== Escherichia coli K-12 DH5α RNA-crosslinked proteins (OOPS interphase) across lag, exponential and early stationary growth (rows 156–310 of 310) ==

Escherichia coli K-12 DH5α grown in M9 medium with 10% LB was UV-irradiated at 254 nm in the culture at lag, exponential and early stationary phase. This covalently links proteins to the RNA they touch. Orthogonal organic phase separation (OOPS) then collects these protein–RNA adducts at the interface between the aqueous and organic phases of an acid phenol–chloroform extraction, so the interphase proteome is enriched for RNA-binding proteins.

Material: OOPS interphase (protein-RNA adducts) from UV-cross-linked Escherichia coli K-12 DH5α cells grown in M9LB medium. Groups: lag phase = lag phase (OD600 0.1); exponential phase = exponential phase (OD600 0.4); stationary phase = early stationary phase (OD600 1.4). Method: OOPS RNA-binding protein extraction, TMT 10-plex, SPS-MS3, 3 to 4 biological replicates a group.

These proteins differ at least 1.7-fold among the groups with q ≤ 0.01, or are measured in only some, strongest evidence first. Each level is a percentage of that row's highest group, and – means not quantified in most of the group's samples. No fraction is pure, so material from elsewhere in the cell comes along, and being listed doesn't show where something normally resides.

- typA | lag phase = 100, exponential phase = 74, stationary phase = 48
- cobB | lag phase = 46, exponential phase = 80, stationary phase = 100
- atpA | lag phase = 100, exponential phase = 84, stationary phase = 49
- rpmG | lag phase = 100, exponential phase = 78, stationary phase = 45
- deoB | lag phase = 54, exponential phase = 61, stationary phase = 100
- rpsF | lag phase = 100, exponential phase = 74, stationary phase = 52
- rpoS | lag phase = 49, exponential phase = 74, stationary phase = 100
- argE | lag phase = 46, exponential phase = 52, stationary phase = 100
- glpK | lag phase = 100, exponential phase = 68, stationary phase = 49
- csrA | lag phase = 51, exponential phase = 56, stationary phase = 100
- ppk | lag phase = 48, exponential phase = 62, stationary phase = 100
- yfgM | lag phase = 100, exponential phase = 68, stationary phase = 50
- ymdB | lag phase = 52, exponential phase = 61, stationary phase = 100
- sucA | lag phase = 61, exponential phase = 100, stationary phase = 48
- uvrA | lag phase = 46, exponential phase = 65, stationary phase = 100
- ridA | lag phase = 52, exponential phase = 74, stationary phase = 100
- yniA | lag phase = 54, exponential phase = 51, stationary phase = 100
- rpsS | lag phase = 100, exponential phase = 83, stationary phase = 50
- maoP | lag phase = 54, exponential phase = 79, stationary phase = 100
- alsB | lag phase = 37, exponential phase = 100, stationary phase = 52
- pal | lag phase = 100, exponential phase = 77, stationary phase = 36
- pheS | lag phase = 100, exponential phase = 84, stationary phase = 53
- dhaL | lag phase = 52, exponential phase = 68, stationary phase = 100
- gss | lag phase = 55, exponential phase = 80, stationary phase = 100
- iscU | lag phase = 100, exponential phase = 100, stationary phase = 52
- glpA | lag phase = 47, exponential phase = 46, stationary phase = 100
- glnG | lag phase = 50, exponential phase = 63, stationary phase = 100
- mdoG | lag phase = 100, exponential phase = 77, stationary phase = 51
- pepT | lag phase = 60, exponential phase = 54, stationary phase = 100
- bamC | lag phase = 100, exponential phase = 77, stationary phase = 48
- katE | lag phase = 55, exponential phase = 100, stationary phase = 87
- erpA | lag phase = 61, exponential phase = 100, stationary phase = 49
- rpsP | lag phase = 100, exponential phase = 75, stationary phase = 39
- surA | lag phase = 100, exponential phase = 72, stationary phase = 56
- ttcA | lag phase = 100, exponential phase = 72, stationary phase = 51
- oppF | lag phase = 51, exponential phase = 93, stationary phase = 100
- rpsQ | lag phase = 99, exponential phase = 100, stationary phase = 50
- ftsK | lag phase = 57, exponential phase = 48, stationary phase = 100
- ftsI | lag phase = 56, exponential phase = 41, stationary phase = 100
- cpxR | lag phase = 56, exponential phase = 97, stationary phase = 100
- fpr | lag phase = 51, exponential phase = 74, stationary phase = 100
- ygiQ | lag phase = 100, exponential phase = 56, stationary phase = 44
- nuoE | lag phase = 66, exponential phase = 100, stationary phase = 48
- rpsE | lag phase = 100, exponential phase = 84, stationary phase = 52
- accC | lag phase = 100, exponential phase = 73, stationary phase = 55
- fusA | lag phase = 100, exponential phase = 84, stationary phase = 52
- selA | lag phase = 48, exponential phase = 100, stationary phase = 95
- acnB | lag phase = 69, exponential phase = 100, stationary phase = 53
- wbbJ | lag phase = 100, exponential phase = 66, stationary phase = 43
- acrB | lag phase = 100, exponential phase = 61, stationary phase = 50
- atpG | lag phase = 100, exponential phase = 94, stationary phase = 52
- rpmB | lag phase = 100, exponential phase = 92, stationary phase = 57
- ycaC | lag phase = 55, exponential phase = 83, stationary phase = 100
- rplX | lag phase = 100, exponential phase = 81, stationary phase = 52
- yccU | lag phase = 50, exponential phase = 63, stationary phase = 100
- mprA | lag phase = 53, exponential phase = 69, stationary phase = 100
- sdhB | lag phase = 93, exponential phase = 100, stationary phase = 46
- acnA | lag phase = 56, exponential phase = 100, stationary phase = 74
- thrA | lag phase = 100, exponential phase = 45, stationary phase = 85
- dsbA | lag phase = 100, exponential phase = 94, stationary phase = 56
- lipA | lag phase = 100, exponential phase = 90, stationary phase = 53
- sucD | lag phase = 55, exponential phase = 100, stationary phase = 46
- rpsJ | lag phase = 100, exponential phase = 64, stationary phase = 57
- yafK | lag phase = 100, exponential phase = 52, stationary phase = 50
- tyrS | lag phase = 52, exponential phase = 69, stationary phase = 100
- rplI | lag phase = 100, exponential phase = 72, stationary phase = 54
- hisD | lag phase = 100, exponential phase = 63, stationary phase = 57
- miaB | lag phase = 100, exponential phase = 100, stationary phase = 56
- rplY | lag phase = 100, exponential phase = 73, stationary phase = 46
- sucB | lag phase = 63, exponential phase = 100, stationary phase = 50
- ycfP | lag phase = 53, exponential phase = 61, stationary phase = 100
- yecA | lag phase = 54, exponential phase = 70, stationary phase = 100
- sseA | lag phase = 59, exponential phase = 52, stationary phase = 100
- gadB | lag phase = 53, exponential phase = 63, stationary phase = 100
- fhuA | lag phase = 100, exponential phase = 85, stationary phase = 41
- dhaM | lag phase = 46, exponential phase = 100, stationary phase = 68
- thrS | lag phase = 57, exponential phase = 86, stationary phase = 100
- gadC | lag phase = 52, exponential phase = 63, stationary phase = 100
- yfiF | lag phase = 51, exponential phase = 53, stationary phase = 100
- yafD | lag phase = 52, exponential phase = 46, stationary phase = 100
- thrC | lag phase = 100, exponential phase = 54, stationary phase = 93
- glgB | lag phase = 50, exponential phase = 53, stationary phase = 100
- pheT | lag phase = 77, exponential phase = 100, stationary phase = 57
- glgA | lag phase = 56, exponential phase = 74, stationary phase = 100
- mug | lag phase = 51, exponential phase = 63, stationary phase = 100
- glgP | lag phase = 57, exponential phase = 66, stationary phase = 100
- dcm | lag phase = 54, exponential phase = 75, stationary phase = 100
- serC | lag phase = 100, exponential phase = 69, stationary phase = 57
- uvrB | lag phase = 53, exponential phase = 74, stationary phase = 100
- glnA | lag phase = 46, exponential phase = 100, stationary phase = 98
- ydbK | lag phase = 57, exponential phase = 100, stationary phase = 72
- yciO | lag phase = 54, exponential phase = 57, stationary phase = 100
- efp | lag phase = 100, exponential phase = 69, stationary phase = 54
- yiaF | lag phase = 100, exponential phase = 80, stationary phase = 52
- yiiS | lag phase = 50, exponential phase = 51, stationary phase = 100
- osmY | lag phase = 57, exponential phase = 100, stationary phase = 47
- cca | lag phase = 54, exponential phase = 68, stationary phase = 100
- cysN | lag phase = 92, exponential phase = 53, stationary phase = 100
- secG | lag phase = 100, exponential phase = 71, stationary phase = 53
- hflC | lag phase = 100, exponential phase = 80, stationary phase = 56
- mutM | lag phase = 49, exponential phase = 61, stationary phase = 100
- lpdA | lag phase = 100, exponential phase = 90, stationary phase = 58
- yidR | lag phase = 56, exponential phase = 73, stationary phase = 100
- wzzB | lag phase = 100, exponential phase = 71, stationary phase = 51
- yeaO | lag phase = 55, exponential phase = 72, stationary phase = 100
- hdeB | lag phase = 56, exponential phase = 100, stationary phase = 86
- fkpA | lag phase = 100, exponential phase = 78, stationary phase = 52
- pyrI | lag phase = 54, exponential phase = 71, stationary phase = 100
- yhhX | lag phase = 50, exponential phase = 60, stationary phase = 100
- rpsO | lag phase = 100, exponential phase = 68, stationary phase = 47
- bisC | lag phase = 86, exponential phase = 100, stationary phase = 44
- yciW | lag phase = 61, exponential phase = 54, stationary phase = 100
- lysU | lag phase = 55, exponential phase = 66, stationary phase = 100
- entE | lag phase = 74, exponential phase = 54, stationary phase = 100
- cyoB | lag phase = 100, exponential phase = 85, stationary phase = 51
- rplU | lag phase = 100, exponential phase = 66, stationary phase = 57
- copA | lag phase = 64, exponential phase = 51, stationary phase = 100
- cysH | lag phase = 72, exponential phase = 54, stationary phase = 100
- rimP | lag phase = 100, exponential phase = 75, stationary phase = 53
- tpx | lag phase = 87, exponential phase = 100, stationary phase = 52
- entB | lag phase = 92, exponential phase = 46, stationary phase = 100
- ydgH | lag phase = 100, exponential phase = 78, stationary phase = 56
- atpF | lag phase = 100, exponential phase = 77, stationary phase = 51
- deoA | lag phase = 55, exponential phase = 83, stationary phase = 100
- ompA | lag phase = 100, exponential phase = 84, stationary phase = 57
- groEL | lag phase = 57, exponential phase = 69, stationary phase = 100
- dusB | lag phase = 100, exponential phase = 79, stationary phase = 52
- cdd | lag phase = 57, exponential phase = 55, stationary phase = 100
- mipA | lag phase = 100, exponential phase = 77, stationary phase = 47
- rob | lag phase = 57, exponential phase = 72, stationary phase = 100
- hfq | lag phase = 57, exponential phase = 72, stationary phase = 100
- ynfB | lag phase = 100, exponential phase = 94, stationary phase = 50
- yeaD | lag phase = 50, exponential phase = 78, stationary phase = 100
- pyrD | lag phase = 68, exponential phase = 100, stationary phase = 49
- selD | lag phase = 56, exponential phase = 68, stationary phase = 100
- gcvH | lag phase = 49, exponential phase = 100, stationary phase = 70
- rdgB | lag phase = 100, exponential phase = 85, stationary phase = 49
- msyB | lag phase = 52, exponential phase = 66, stationary phase = 100
- ghxP | lag phase = 100, exponential phase = 68, stationary phase = 49
- ybaY | lag phase = 95, exponential phase = 100, stationary phase = 56
- mfd | lag phase = 56, exponential phase = 64, stationary phase = 100
- pssA | lag phase = 65, exponential phase = 55, stationary phase = 100
- rhlE | lag phase = 100, exponential phase = 67, stationary phase = 55
- msrB | lag phase = 55, exponential phase = 100, stationary phase = 53
- maeA | lag phase = 100, exponential phase = 60, stationary phase = 57
- purR | lag phase = 100, exponential phase = 55, stationary phase = 64
- lolA | lag phase = 100, exponential phase = 88, stationary phase = 57
- secB | lag phase = 82, exponential phase = 100, stationary phase = 50
- hslR | lag phase = 53, exponential phase = 70, stationary phase = 100
- sohB | lag phase = 100, exponential phase = 74, stationary phase = 57
- sodA | lag phase = 87, exponential phase = 100, stationary phase = 56
- raiA | lag phase = 57, exponential phase = 72, stationary phase = 100
- glgC | lag phase = 57, exponential phase = 75, stationary phase = 100
- fepA | lag phase = 100, exponential phase = 56, stationary phase = 92
- ycdX | lag phase = 60, exponential phase = 56, stationary phase = 100